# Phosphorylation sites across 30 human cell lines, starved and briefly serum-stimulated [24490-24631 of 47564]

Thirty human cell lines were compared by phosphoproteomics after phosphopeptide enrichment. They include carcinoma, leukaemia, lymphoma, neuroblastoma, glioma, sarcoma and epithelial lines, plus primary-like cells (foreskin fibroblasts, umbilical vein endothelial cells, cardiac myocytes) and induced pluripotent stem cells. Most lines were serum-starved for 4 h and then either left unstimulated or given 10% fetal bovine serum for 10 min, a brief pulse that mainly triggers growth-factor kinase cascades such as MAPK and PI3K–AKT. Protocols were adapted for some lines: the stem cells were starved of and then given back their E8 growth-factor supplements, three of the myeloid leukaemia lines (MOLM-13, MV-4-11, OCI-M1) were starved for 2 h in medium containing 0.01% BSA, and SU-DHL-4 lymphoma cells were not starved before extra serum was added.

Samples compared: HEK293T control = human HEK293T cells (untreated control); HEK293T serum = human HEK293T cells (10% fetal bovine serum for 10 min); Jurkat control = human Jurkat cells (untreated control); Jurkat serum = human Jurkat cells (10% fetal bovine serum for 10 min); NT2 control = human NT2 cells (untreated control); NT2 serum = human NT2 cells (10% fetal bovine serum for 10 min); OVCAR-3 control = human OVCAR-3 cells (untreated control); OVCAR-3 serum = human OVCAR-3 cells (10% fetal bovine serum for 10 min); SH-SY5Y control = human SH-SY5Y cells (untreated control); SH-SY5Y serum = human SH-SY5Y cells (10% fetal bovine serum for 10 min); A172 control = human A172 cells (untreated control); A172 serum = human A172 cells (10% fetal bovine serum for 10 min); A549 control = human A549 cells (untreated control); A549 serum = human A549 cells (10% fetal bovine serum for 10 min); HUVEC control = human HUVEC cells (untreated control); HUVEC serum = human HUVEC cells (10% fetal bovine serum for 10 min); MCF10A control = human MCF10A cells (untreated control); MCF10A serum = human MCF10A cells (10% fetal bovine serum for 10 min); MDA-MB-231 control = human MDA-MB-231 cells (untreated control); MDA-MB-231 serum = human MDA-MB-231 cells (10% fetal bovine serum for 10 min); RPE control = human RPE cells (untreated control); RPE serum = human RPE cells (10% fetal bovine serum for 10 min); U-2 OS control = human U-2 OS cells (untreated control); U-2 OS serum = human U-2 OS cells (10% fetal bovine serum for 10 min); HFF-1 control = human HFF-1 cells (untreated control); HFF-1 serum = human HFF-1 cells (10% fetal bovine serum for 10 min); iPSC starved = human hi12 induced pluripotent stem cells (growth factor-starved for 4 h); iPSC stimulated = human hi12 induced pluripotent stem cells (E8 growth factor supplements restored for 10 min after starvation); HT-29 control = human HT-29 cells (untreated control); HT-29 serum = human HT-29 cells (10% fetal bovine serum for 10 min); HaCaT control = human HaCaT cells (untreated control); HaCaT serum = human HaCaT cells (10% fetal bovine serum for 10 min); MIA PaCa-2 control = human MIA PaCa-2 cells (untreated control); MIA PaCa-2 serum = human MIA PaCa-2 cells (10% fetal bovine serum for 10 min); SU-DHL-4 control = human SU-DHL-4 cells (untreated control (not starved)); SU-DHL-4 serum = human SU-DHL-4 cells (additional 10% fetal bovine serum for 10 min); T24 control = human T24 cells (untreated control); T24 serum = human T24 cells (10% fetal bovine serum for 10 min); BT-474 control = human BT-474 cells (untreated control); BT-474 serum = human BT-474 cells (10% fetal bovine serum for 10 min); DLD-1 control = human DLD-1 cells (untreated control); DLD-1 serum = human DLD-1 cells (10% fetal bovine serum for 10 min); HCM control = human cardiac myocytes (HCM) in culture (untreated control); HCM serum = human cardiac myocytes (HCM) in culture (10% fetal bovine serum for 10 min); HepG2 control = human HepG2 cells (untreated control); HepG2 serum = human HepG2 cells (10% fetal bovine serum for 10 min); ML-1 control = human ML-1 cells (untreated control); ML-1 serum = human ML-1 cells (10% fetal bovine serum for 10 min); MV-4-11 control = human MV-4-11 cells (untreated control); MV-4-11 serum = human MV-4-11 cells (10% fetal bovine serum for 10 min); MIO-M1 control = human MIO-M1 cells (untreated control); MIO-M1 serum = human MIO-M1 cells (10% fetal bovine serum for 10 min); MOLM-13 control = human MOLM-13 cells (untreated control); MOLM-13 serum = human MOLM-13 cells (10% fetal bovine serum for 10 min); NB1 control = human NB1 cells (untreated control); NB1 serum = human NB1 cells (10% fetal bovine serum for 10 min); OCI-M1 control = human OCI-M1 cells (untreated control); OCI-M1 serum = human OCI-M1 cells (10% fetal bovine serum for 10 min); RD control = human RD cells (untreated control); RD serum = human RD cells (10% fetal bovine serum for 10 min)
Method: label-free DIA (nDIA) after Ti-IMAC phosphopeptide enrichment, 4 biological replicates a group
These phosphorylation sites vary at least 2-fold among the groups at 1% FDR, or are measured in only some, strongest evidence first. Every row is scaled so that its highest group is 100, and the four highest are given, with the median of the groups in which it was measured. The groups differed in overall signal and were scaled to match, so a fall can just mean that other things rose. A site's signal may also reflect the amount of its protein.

| Gene | Site | Protein id | Protein | Levels |
| --- | --- | --- | --- | --- |
| PRKCE | S329 | Q02156 | Protein kinase C epsilon type | NB1 serum (100), NB1 control (83), HCM serum (25), HUVEC control (25), median of 22 (6) |
| SGO2 | S1089 | Q562F6 | Shugoshin 2 | RD control (100), RD serum (76), NT2 control (16), OCI-M1 control (12), median of 12 (8) |
| HSP90AA1 | S442 | P07900 | Heat shock protein HSP 90-alpha | Jurkat control (100), Jurkat serum (62), HEK293T control (2), MV-4-11 control (2), median of 8 (2) |
| EXOC1 | T559 | Q9NV70 | Exocyst complex component 1 | HUVEC serum (100), HFF-1 serum (62), HUVEC control (51), U-2 OS control (46), median of 20 (10) |
| BICRA | S1413 | Q9NZM4 | BRD4-interacting chromatin-remodeling complex-associated protein | HT-29 serum (100), HT-29 control (97), SU-DHL-4 control (94), SU-DHL-4 serum (83), median of 60 (44) |
| FXR2 | S453 | P51116 | RNA-binding protein FXR2 | MDA-MB-231 serum (100), MDA-MB-231 control (94), A549 control (62), A549 serum (61), median of 58 (24) |
| FLVCR1 | T46 | Q9Y5Y0 | Choline/ethanolamine transporter FLVCR1 | BT-474 serum (100), BT-474 control (92), HT-29 serum (59), HT-29 control (59), median of 18 (25) |
| FOXK1 | S445 | P85037 | Forkhead box protein K1 | HUVEC serum (100), Jurkat control (98), HepG2 serum (89), HCM serum (87), median of 60 (50) |
| FOXK2 | S398 | Q01167 | Forkhead box protein K2 | HepG2 serum (100), HepG2 control (81), NB1 serum (76), Jurkat control (74), median of 60 (41) |
| MLF2 | S243 | Q15773 | Myeloid leukemia factor 2 | MIA PaCa-2 serum (100), MIA PaCa-2 control (92), ML-1 control (30), ML-1 serum (27), median of 10 (10) |
| SMG8 | S115 | Q8ND04 | Nonsense-mediated mRNA decay factor SMG8 | NT2 control (100), BT-474 control (87), SH-SY5Y serum (80), BT-474 serum (75), median of 48 (31) |
| CENPT | T192 | Q96BT3 | Centromere protein T | T24 control (100), NT2 control (75), MIO-M1 serum (68), NT2 serum (62), median of 34 (14) |
| LRBA | S1052 | P50851 | Lipopolysaccharide-responsive and beige-like anchor protein | MCF10A serum (100), BT-474 serum (83), MCF10A control (51), A549 control (36), median of 24 (8) |
| ZMYM5 | S218 | Q9UJ78 | Zinc finger MYM-type protein 5 | SU-DHL-4 control (100), iPSC stimulated (75), iPSC starved (75), SU-DHL-4 serum (72), median of 26 (23) |
| CYB5B | S4 | O43169 | Cytochrome b5 type B | SU-DHL-4 control (100), MIA PaCa-2 serum (92), SU-DHL-4 serum (87), MIA PaCa-2 control (82), median of 6 (82) |
| ZNF469 | S1931 | Q96JG9 | Zinc finger protein 469 | NT2 control (100), NT2 serum (86), HFF-1 control (62), HUVEC control (45), median of 18 (10) |
| PARP9 | S851 | Q8IXQ6 | Protein mono-ADP-ribosyltransferase PARP9 | OVCAR-3 control (100), OVCAR-3 serum (80), HT-29 serum (75), HT-29 control (58), median of 10 (21) |
| PRKDC | S2624 | P78527 | DNA-dependent protein kinase catalytic subunit | SU-DHL-4 control (100), SU-DHL-4 serum (86), MIA PaCa-2 serum (18), MIA PaCa-2 control (6), median of 12 (5) |
| TOMM34 | S153 | Q15785 | Mitochondrial import receptor subunit TOM34 | T24 control (100), BT-474 control (65), BT-474 serum (62), Jurkat serum (52), median of 42 (22) |
| CCNY | S324 | Q8ND76 | Cyclin-Y | RPE serum (100), MDA-MB-231 serum (54), OVCAR-3 serum (39), MCF10A serum (23), median of 10 (9) |
| MAPKBP1 | S1242 | O60336 | Mitogen-activated protein kinase-binding protein 1 | HFF-1 serum (100), HFF-1 control (43), SU-DHL-4 control (25), SU-DHL-4 serum (20), median of 16 (10) |
| CHGA | S142 | P10645 | Chromogranin-A | NB1 control (100), NB1 serum (98), BT-474 control (2), BT-474 serum (1) |
| SLAIN2 | S63 | Q9P270 | SLAIN motif-containing protein 2 | HFF-1 control (100), MIO-M1 control (89), T24 control (88), NB1 control (85), median of 60 (42) |
| NES | S578 | P48681 | Nestin | RD serum (100), HUVEC control (84), RD control (81), HUVEC serum (81), median of 28 (16) |
| FASN | S1261 | P49327 | Fatty acid synthase | HepG2 serum (100), HepG2 control (64), HUVEC serum (58), HUVEC control (42), median of 26 (17) |
| KDM4B | Y1078 | O94953 | Lysine-specific demethylase 4B | SU-DHL-4 serum (100), MV-4-11 serum (49), SU-DHL-4 control (25), MOLM-13 serum (25), median of 24 (6) |
| BRD8 | S505 | Q9H0E9 | Bromodomain-containing protein 8 | HepG2 control (100), OCI-M1 serum (87), HepG2 serum (76), Jurkat serum (67), median of 34 (21) |
| PREX1 | S1001 | Q8TCU6 | Phosphatidylinositol 3,4,5-trisphosphate-dependent Rac exchanger 1 protein | BT-474 control (100), BT-474 serum (44), MV-4-11 control (23), MV-4-11 serum (12), median of 12 (4) |
| ERCC6L2 | S1309 | Q5T890 | DNA excision repair protein ERCC-6-like 2 | MV-4-11 control (100), MV-4-11 serum (87), MOLM-13 serum (64), DLD-1 serum (61), median of 44 (21) |
| ILF3 | S341 | Q12906 | Interleukin enhancer-binding factor 3 | Jurkat control (100), MV-4-11 serum (96), MV-4-11 control (79), Jurkat serum (47), median of 20 (18) |
| FAM83A | S301 | Q86UY5 | Protein FAM83A | MCF10A control (100), MCF10A serum (56), HaCaT control (5), HaCaT serum (3), median of 8 (2) |
| BOD1L1 | S1318 | Q8NFC6 | Biorientation of chromosomes in cell division protein 1-like 1 | SU-DHL-4 control (100), SU-DHL-4 serum (92), SH-SY5Y control (72), SH-SY5Y serum (64), median of 58 (30) |
| NACA | S2066 | E9PAV3 | Nascent polypeptide-associated complex subunit alpha, muscle-specific form | Jurkat serum (100), U-2 OS serum (84), SU-DHL-4 serum (68), OCI-M1 serum (66), median of 54 (30) |
| SPEN | S727 | Q96T58 | Msx2-interacting protein | SU-DHL-4 control (100), SU-DHL-4 serum (92), HEK293T serum (91), HaCaT control (85), median of 60 (37) |
| TEC | Y519 | P42680 | Tyrosine-protein kinase Tec | OCI-M1 serum (100), MV-4-11 serum (81), MV-4-11 control (79), OCI-M1 control (74), median of 12 (22) |
| EIF4B | S93 | P23588 | Eukaryotic translation initiation factor 4B | MCF10A serum (100), MCF10A control (77), A549 control (76), NB1 control (71), median of 60 (40) |
| NME2 | T94 | P22392 | Nucleoside diphosphate kinase B | HFF-1 control (100), ML-1 serum (94), HFF-1 serum (93), ML-1 control (90), median of 60 (39) |
| AMOT | S842 | Q4VCS5 | Angiomotin | HaCaT control (100), MIO-M1 control (93), HEK293T control (81), OVCAR-3 control (57), median of 14 (21) |
| DLG5 | S132 | Q8TDM6 | Disks large homolog 5 | HaCaT control (100), HaCaT serum (97), HEK293T control (17), HEK293T serum (13), median of 8 (6) |
| IMPDH2 | S505 | P12268 | Inosine-5'-monophosphate dehydrogenase 2 | HaCaT serum (100), OCI-M1 control (87), HaCaT control (84), OCI-M1 serum (79), median of 38 (19) |
| OPTN | S513 | Q96CV9 | Optineurin | HFF-1 serum (100), HFF-1 control (78), HUVEC serum (57), MDA-MB-231 serum (55), median of 22 (25) |
| SZRD1 | S107 | Q7Z422 | SUZ RNA-binding domain-containing | MIA PaCa-2 serum (100), MIA PaCa-2 control (91), MIO-M1 serum (86), MIO-M1 control (77), median of 60 (36) |
| APBB1 | S207 | O00213 | Amyloid beta precursor protein binding family B member 1 | HFF-1 serum (100), NB1 serum (89), HEK293T serum (77), MIA PaCa-2 serum (77), median of 32 (50) |
| ERH | T11 | P84090 | Enhancer of rudimentary homolog | HEK293T control (100), HEK293T serum (80), NT2 control (56), A172 control (51), median of 36 (23) |
| LRRC8D | T233 | Q7L1W4 | Volume-regulated anion channel subunit LRRC8D | HUVEC serum (100), MIO-M1 serum (95), ML-1 serum (74), ML-1 control (73), median of 30 (31) |
| RPLP2 | S86 | P05387 | Large ribosomal subunit protein P2 | HUVEC control (100), HUVEC serum (90), SU-DHL-4 control (86), Jurkat control (84), median of 60 (33) |
| POM121C | S520 | A8CG34 | Nuclear envelope pore membrane protein POM 121C | RD control (100), RD serum (82), ML-1 serum (34), SH-SY5Y control (33), median of 26 (10) |
| PDZD8 | S496 | Q8NEN9 | PDZ domain-containing protein 8 | OCI-M1 serum (100), U-2 OS serum (95), OCI-M1 control (64), A549 serum (31), median of 20 (6) |
| HMCES | S50 | Q96FZ2 | Abasic site processing protein HMCES | SU-DHL-4 control (100), SU-DHL-4 serum (84), OCI-M1 control (6), OCI-M1 serum (5), median of 8 (3) |
| SOX8 | S327 | P57073 | Transcription factor SOX-8 | RD serum (100), RD control (95), HCM serum (24), HCM control (15), median of 10 (11) |
| ALK | Y1507 | Q9UM73 | ALK tyrosine kinase receptor | NB1 serum (100), NB1 control (98), SH-SY5Y serum (6), SH-SY5Y control (6), median of 6 (6) |
| ADGRG6 | Y1172 | Q86SQ4 | Adhesion G-protein coupled receptor G6 | ML-1 control (100), MIA PaCa-2 control (82), A549 control (71), MIA PaCa-2 serum (62), median of 24 (23) |
| LZTS2 | S296 | Q9BRK4 | Leucine zipper putative tumor suppressor 2 | BT-474 control (100), BT-474 serum (93), OVCAR-3 control (28), OVCAR-3 serum (28), median of 12 (9) |
| TUBA3E | T340 | Q6PEY2 | Tubulin alpha-3E chain | MIO-M1 serum (100), RD control (79), MIO-M1 control (76), SH-SY5Y serum (45), median of 20 (22) |
| ULK1 | S467 | O75385 | Serine/threonine-protein kinase ULK1 | A172 control (100), Jurkat control (86), A172 serum (83), Jurkat serum (62), median of 20 (22) |
| NCAPD2 | T1331 | Q15021 | Condensin complex subunit 1 | U-2 OS serum (100), MDA-MB-231 control (60), NB1 serum (27), NB1 control (14), median of 6 (14) |
| IKZF5 | S312 | Q9H5V7 | Zinc finger protein Pegasus | MV-4-11 serum (100), MV-4-11 control (86), OCI-M1 serum (72), OCI-M1 control (72), median of 20 (39) |
| SGIP1 | S493 | Q9BQI5 | SH3-containing GRB2-like protein 3-interacting protein 1 | HFF-1 control (100), HFF-1 serum (93), HCM control (29), HCM serum (19), median of 16 (4) |
| USP5 | S783 | P45974 | Ubiquitin carboxyl-terminal hydrolase 5 | HaCaT serum (100), NT2 control (89), BT-474 serum (85), NT2 serum (78), median of 60 (48) |
| PPP4R3A | S153 | Q6IN85 | Serine/threonine-protein phosphatase 4 regulatory subunit 3A | MOLM-13 control (100), MOLM-13 serum (95), SU-DHL-4 control (50), Jurkat serum (41), median of 20 (8) |
| PRKD1 | S473 | Q15139 | Serine/threonine-protein kinase D1 | HFF-1 serum (100), HFF-1 control (93), HCM serum (38), MIO-M1 control (36), median of 18 (16) |
| PGAM1 | Y92 | P18669 | Phosphoglycerate mutase 1 | SU-DHL-4 control (100), SU-DHL-4 serum (91), HFF-1 control (71), MV-4-11 serum (68), median of 52 (24) |
| SURF6 | S138 | O75683 | Surfeit locus protein 6 | NT2 control (100), Jurkat control (95), HEK293T control (84), HaCaT serum (83), median of 60 (37) |
| TMPO | S59 | P42166 | Lamina-associated polypeptide 2, isoform alpha | A549 serum (100), T24 serum (62), A549 control (52), HT-29 serum (42), median of 24 (19) |
| TRPM7 | S1463 | Q96QT4 | Transient receptor potential cation channel subfamily M member 7 | MIO-M1 control (100), HCM control (44), ML-1 control (37), MIO-M1 serum (33), median of 14 (18) |
| STC2 | S251 | O76061 | Stanniocalcin-2 | RPE control (100), RPE serum (76), HCM serum (42), HUVEC control (37), median of 20 (11) |
| HNF4A | S436 | P41235 | Hepatocyte nuclear factor 4-alpha | HepG2 serum (100), HepG2 control (83), A549 serum (52), A549 control (43), median of 8 (8) |
| MAP3K12 | S11 | Q12852 | Mitogen-activated protein kinase kinase kinase 12 | NB1 serum (100), RD control (64), NB1 control (59), A172 control (47), median of 18 (9) |
| AP1M1 | S322 | Q9BXS5 | AP-1 complex subunit mu-1 | MDA-MB-231 control (100), A172 serum (98), T24 control (58), HEK293T control (52), median of 46 (23) |
| EEF1G | S33 | P26641 | Elongation factor 1-gamma | MDA-MB-231 control (100), MDA-MB-231 serum (95), A549 control (92), HUVEC control (65), median of 26 (19) |
| MYOF | S212 | Q9NZM1 | Myoferlin | HUVEC serum (100), HUVEC control (84), MDA-MB-231 control (70), HCM control (62), median of 26 (21) |
| SHC1 | S80 | P29353 | SHC-transforming protein 1 | MCF10A serum (100), ML-1 serum (94), T24 control (91), RPE control (69), median of 20 (36) |
| CACNA1H | S758 | O95180 | Voltage-dependent T-type calcium channel subunit alpha-1H | ML-1 serum (100), NB1 serum (86), ML-1 control (83), NB1 control (82), median of 20 (15) |
| EPS15L1 | S255 | Q9UBC2 | Epidermal growth factor receptor substrate 15-like 1 | HUVEC control (100), A172 control (88), HUVEC serum (87), HFF-1 control (86), median of 60 (47) |
| MIEF1 | S94 | Q9NQG6 | Mitochondrial dynamics protein MIEF1 | HepG2 control (100), ML-1 control (92), HepG2 serum (87), MCF10A control (77), median of 60 (36) |
| PPP6R2 | T430 | O75170 | Serine/threonine-protein phosphatase 6 regulatory subunit 2 | HCM serum (100), ML-1 serum (94), ML-1 control (70), HepG2 serum (58), median of 28 (16) |
| USP16 | S552 | Q9Y5T5 | Ubiquitin carboxyl-terminal hydrolase 16 | A172 control (100), A172 serum (96), U-2 OS control (90), A549 control (88), median of 60 (46) |
| SIK1B | T182 | A0A0B4J2F2 |  | RPE control (100), ML-1 control (96), RPE serum (93), ML-1 serum (86), median of 10 (9) |
| TMCC1 | S414 | O94876 | Transmembrane and coiled-coil domains protein 1 | HUVEC control (100), A172 serum (95), BT-474 control (93), HUVEC serum (93), median of 60 (48) |
| STX7 | S126 | O15400 | Syntaxin-7 | HCM serum (100), SU-DHL-4 serum (85), SU-DHL-4 control (65), HCM control (65), median of 22 (10) |
| GREB1 | S1193 | Q4ZG55 | Protein GREB1 | HepG2 serum (100), HepG2 control (91), BT-474 control (45), BT-474 serum (40), median of 16 (3) |
| ALDH7A1 | S84 | P49419 | Alpha-aminoadipic semialdehyde dehydrogenase | MCF10A serum (100), MCF10A control (91), MIA PaCa-2 control (47), MIA PaCa-2 serum (40), median of 14 (6) |
| PYGB | Y197 | P11216 | Glycogen phosphorylase, brain form | MCF10A control (100), MCF10A serum (84), MIO-M1 control (60), BT-474 serum (50), median of 20 (19) |
| KIF2C | T87 | Q99661 | Kinesin-like protein KIF2C | MIO-M1 control (100), T24 serum (82), T24 control (77), A172 control (76), median of 32 (33) |
| ZDHHC5 | S636 | Q9C0B5 | Palmitoyltransferase ZDHHC5 | HaCaT serum (100), HaCaT control (86), T24 control (66), T24 serum (36), median of 18 (5) |
| GPATCH8 | S976 | Q9UKJ3 | G patch domain-containing protein 8 | U-2 OS control (100), HT-29 serum (72), T24 control (71), HT-29 control (71), median of 54 (22) |
| PDHA1 | S331 | P08559 | Pyruvate dehydrogenase E1 component subunit alpha, somatic form, mitochondrial | NT2 control (100), NT2 serum (86), RPE control (58), HEK293T serum (52), median of 34 (27) |
| MSANTD7 | T243 | A0A1W2PQ72 | Myb/SANT-like DNA-binding domain-containing protein 7 | BT-474 serum (100), BT-474 control (98), HEK293T control (78), HEK293T serum (77), median of 22 (31) |
| KGD4 | S61 | P82909 | Alpha-ketoglutarate dehydrogenase component 4 | HFF-1 control (100), RPE control (85), HFF-1 serum (72), RPE serum (72), median of 60 (31) |
| ARMCX3 | S113 | Q9UH62 | Armadillo repeat-containing X-linked protein 3 | ML-1 serum (100), ML-1 control (45), MDA-MB-231 control (40), NT2 serum (36), median of 26 (12) |
| HELZ | S1442 | P42694 | Probable helicase with zinc finger domain | SU-DHL-4 serum (100), SU-DHL-4 control (92), HT-29 control (91), MIA PaCa-2 serum (85), median of 32 (15) |
| DTL | S557 | Q9NZJ0 | Denticleless protein homolog | MIO-M1 serum (100), DLD-1 serum (88), T24 serum (73), OCI-M1 serum (38), median of 24 (18) |
| DBN1 | S141 | Q16643 | Drebrin | OVCAR-3 serum (100), OVCAR-3 control (98), HEK293T control (90), NT2 control (67), median of 28 (26) |
| LSR | S512 | Q86X29 | Lipolysis-stimulated lipoprotein receptor | OVCAR-3 serum (100), OVCAR-3 control (98), NT2 control (76), HT-29 serum (74), median of 6 (74) |
| KANK2 | T176 | Q63ZY3 | KN motif and ankyrin repeat domain-containing protein 2 | HFF-1 control (100), HFF-1 serum (55), RPE control (55), T24 serum (42), median of 28 (11) |
| PHF3 | S1178 | Q92576 | PHD finger protein 3 | Jurkat serum (100), U-2 OS serum (91), U-2 OS control (82), OCI-M1 control (57), median of 46 (14) |
| MACF1 | S3000 | Q9UPN3 | Microtubule-actin cross-linking factor 1, isoforms 1/2/3/4/5 | HUVEC control (100), HUVEC serum (79), RD serum (11), RD control (10), median of 16 (3) |
| UTRN | S1415 | P46939 | Utrophin | HepG2 serum (100), HepG2 control (80), MIO-M1 serum (7), HCM serum (5), median of 8 (2) |
| TRPC6 | S4 | Q9Y210 | Short transient receptor potential channel 6 | HFF-1 control (100), HFF-1 serum (27), iPSC starved (7), iPSC stimulated (6), median of 6 (6) |
| GTPBP1 | S25 | O00178 | GTP-binding protein 1 | HEK293T control (100), HFF-1 control (98), HEK293T serum (88), HFF-1 serum (86), median of 60 (35) |
| SEC16A | S29 | O15027 | Protein transport protein Sec16A | BT-474 control (100), BT-474 serum (91), OVCAR-3 control (35), DLD-1 control (34), median of 50 (16) |
| SON | S966 | P18583 | Protein SON | OCI-M1 serum (100), OCI-M1 control (78), NT2 control (53), SU-DHL-4 control (52), median of 32 (12) |
| EPB41L1 | S461 | Q9H4G0 | Band 4.1-like protein 1 | HaCaT control (100), HaCaT serum (57), DLD-1 control (25), RPE control (16), median of 22 (5) |
| PHF3 | S283 | Q92576 | PHD finger protein 3 | A549 control (100), HT-29 control (96), A549 serum (93), HT-29 serum (92), median of 60 (47) |
| PSIP1 | S116 | O75475 | PC4 and SFRS1-interacting protein | SU-DHL-4 serum (100), SU-DHL-4 control (56), MIA PaCa-2 control (48), MIA PaCa-2 serum (42), median of 18 (18) |
| CWC25 | S218 | Q9NXE8 | Pre-mRNA-splicing factor CWC25 homolog | BT-474 serum (100), BT-474 control (94), Jurkat control (57), Jurkat serum (56), median of 60 (27) |
| CLCN7 | T34 | P51798 | H(+)/Cl(-) exchange transporter 7 | HCM control (100), HCM serum (54), ML-1 control (45), ML-1 serum (33), median of 18 (9) |
| C1QBP | S210 | Q07021 | Complement component 1 Q subcomponent-binding protein, mitochondrial | MIA PaCa-2 serum (100), MIA PaCa-2 control (100), A549 control (77), A549 serum (72), median of 12 (27) |
| KMT2D | S2414 | O14686 | Histone-lysine N-methyltransferase 2D | MV-4-11 serum (100), MV-4-11 control (79), BT-474 serum (38), OCI-M1 control (36), median of 38 (14) |
| USPL1 | T617 | Q5W0Q7 | SUMO-specific isopeptidase USPL1 | NT2 serum (100), NT2 control (50), T24 control (38), T24 serum (25), median of 18 (4) |
| SPAG9 | S730 | O60271 | C-Jun-amino-terminal kinase-interacting protein 4 | HEK293T control (100), MDA-MB-231 control (92), HFF-1 control (86), A549 control (70), median of 60 (39) |
| XRCC1 | S266 | P18887 | DNA repair protein XRCC1 | HT-29 serum (100), HT-29 control (99), iPSC stimulated (82), NB1 serum (81), median of 60 (46) |
| HSPA8 | S329 | P11142 | Heat shock cognate 71 kDa protein | Jurkat control (100), DLD-1 control (96), Jurkat serum (92), DLD-1 serum (89), median of 60 (43) |
| CSNK1D | T344 | P48730 | Casein kinase I isoform delta | MV-4-11 control (100), HT-29 serum (75), T24 control (47), U-2 OS control (45), median of 18 (11) |
| POLR2B | S106 | P30876 | DNA-directed RNA polymerase II subunit RPB2 | MOLM-13 serum (100), SU-DHL-4 serum (87), SU-DHL-4 control (82), Jurkat serum (80), median of 48 (30) |
| TSPOAP1 | S1383 | O95153 | Peripheral-type benzodiazepine receptor-associated protein 1 | MOLM-13 control (100), MOLM-13 serum (90), Jurkat serum (1), Jurkat control (<1) |
| SDK1 | S2097 | Q7Z5N4 | Protein sidekick-1 | HFF-1 control (100), HFF-1 serum (71), SH-SY5Y control (13), SH-SY5Y serum (12), median of 14 (7) |
| ATXN2 | S558 | Q99700 | Ataxin-2 | HT-29 control (100), HT-29 serum (66), ML-1 control (62), ML-1 serum (59), median of 28 (24) |
| C16orf54 | S194 | Q6UWD8 | Transmembrane protein C16orf54 | MV-4-11 serum (100), MV-4-11 control (90), MOLM-13 serum (81), MOLM-13 control (74), median of 10 (43) |
| AAK1 | T441 | Q2M2I8 | AP2-associated protein kinase 1 | HCM serum (100), OVCAR-3 control (90), T24 control (88), ML-1 serum (80), median of 38 (52) |
| PARP2 | S34 | Q9UGN5 | Poly [ADP-ribose] polymerase 2 | HEK293T control (100), SH-SY5Y control (60), OVCAR-3 control (59), T24 control (57), median of 30 (23) |
| NSD1 | S1269 | Q96L73 | Histone-lysine N-methyltransferase, H3 lysine-36 specific | iPSC starved (100), HEK293T control (97), HEK293T serum (90), iPSC stimulated (76), median of 16 (13) |
| HSF1 | S216 | Q00613 | Heat shock factor protein 1 | MV-4-11 control (100), MV-4-11 serum (91), Jurkat serum (24), Jurkat control (11), median of 12 (2) |
| PDS5B | S1087 | Q9NTI5 | Sister chromatid cohesion protein PDS5 homolog B | MOLM-13 serum (100), MOLM-13 control (94), MV-4-11 serum (57), SU-DHL-4 control (26), median of 6 (26) |
| CEBPB | S231 | P17676 | CCAAT/enhancer-binding protein beta | MCF10A control (100), A549 control (83), HepG2 control (82), HepG2 serum (74), median of 18 (41) |
| RABEP1 | S162 | Q15276 | Rab GTPase-binding effector protein 1 | OCI-M1 serum (100), OCI-M1 control (91), MOLM-13 serum (70), MOLM-13 control (69), median of 16 (20) |
| ARHGAP39 | S366 | Q9C0H5 | Rho GTPase-activating protein 39 | BT-474 control (100), BT-474 serum (97), OVCAR-3 control (85), MDA-MB-231 control (83), median of 48 (41) |
| PELO | S55 | Q9BRX2 | Protein pelota homolog | OCI-M1 control (100), OCI-M1 serum (70), T24 serum (42), OVCAR-3 control (35), median of 38 (18) |
| MAST1 | S1362 | Q9Y2H9 | Microtubule-associated serine/threonine-protein kinase 1 | NB1 control (100), NB1 serum (63), SH-SY5Y control (<1), SH-SY5Y serum (<1) |
| GRK2 | S38 | P25098 | Beta-adrenergic receptor kinase 1 | MOLM-13 serum (100), MOLM-13 control (86), SU-DHL-4 control (77), SU-DHL-4 serum (45), median of 8 (19) |
| CRIP2 | Y77 | P52943 | Cysteine-rich protein 2 | HUVEC control (100), OVCAR-3 serum (90), OVCAR-3 control (70), HUVEC serum (70), median of 10 (15) |
| FLNC | S2146 | Q14315 | Filamin-C | HCM serum (100), MIO-M1 serum (96), HFF-1 serum (53), RD control (51), median of 24 (12) |
| LZTS1 | S117 | Q9Y250 | Leucine zipper putative tumor suppressor 1 | NB1 serum (100), HCM serum (70), HCM control (56), NB1 control (46), median of 20 (16) |
| OSBP | S240 | P22059 | Oxysterol-binding protein 1 | iPSC starved (100), iPSC stimulated (99), HFF-1 control (98), NT2 control (97), median of 60 (40) |
| TPD52L1 | S135 | Q16890 | Tumor protein D53 | ML-1 control (100), ML-1 serum (76), OVCAR-3 control (48), OVCAR-3 serum (40), median of 10 (20) |
| APH1A | S257 | Q96BI3 | Gamma-secretase subunit APH-1A | BT-474 serum (100), DLD-1 serum (84), BT-474 control (77), DLD-1 control (60), median of 28 (25) |
| UBXN4 | T489 | Q92575 | UBX domain-containing protein 4 | OVCAR-3 serum (100), OVCAR-3 control (46), MOLM-13 serum (43), BT-474 serum (21), median of 32 (6) |
| PRKCI | Y219 | P41743 | Protein kinase C iota type | OVCAR-3 serum (100), iPSC stimulated (83), RPE serum (58), A172 serum (49), median of 24 (14) |
| CLMN | S419 | Q96JQ2 | Calmin | MCF10A control (100), MCF10A serum (77), OVCAR-3 serum (41), BT-474 control (30), median of 22 (6) |
| PPP1R37 | S601 | O75864 | Protein phosphatase 1 regulatory subunit 37 | BT-474 control (100), MDA-MB-231 serum (82), HT-29 serum (69), U-2 OS control (61), median of 36 (23) |
| PSMA1 | S177 | P25786 | Proteasome subunit alpha type-1 | MCF10A control (100), SU-DHL-4 serum (82), HepG2 serum (81), DLD-1 control (80), median of 28 (23) |
| MAST4 | S355 | O15021 | Microtubule-associated serine/threonine-protein kinase 4 | MCF10A control (100), MCF10A serum (60), HUVEC control (10), Jurkat serum (6), median of 10 (4) |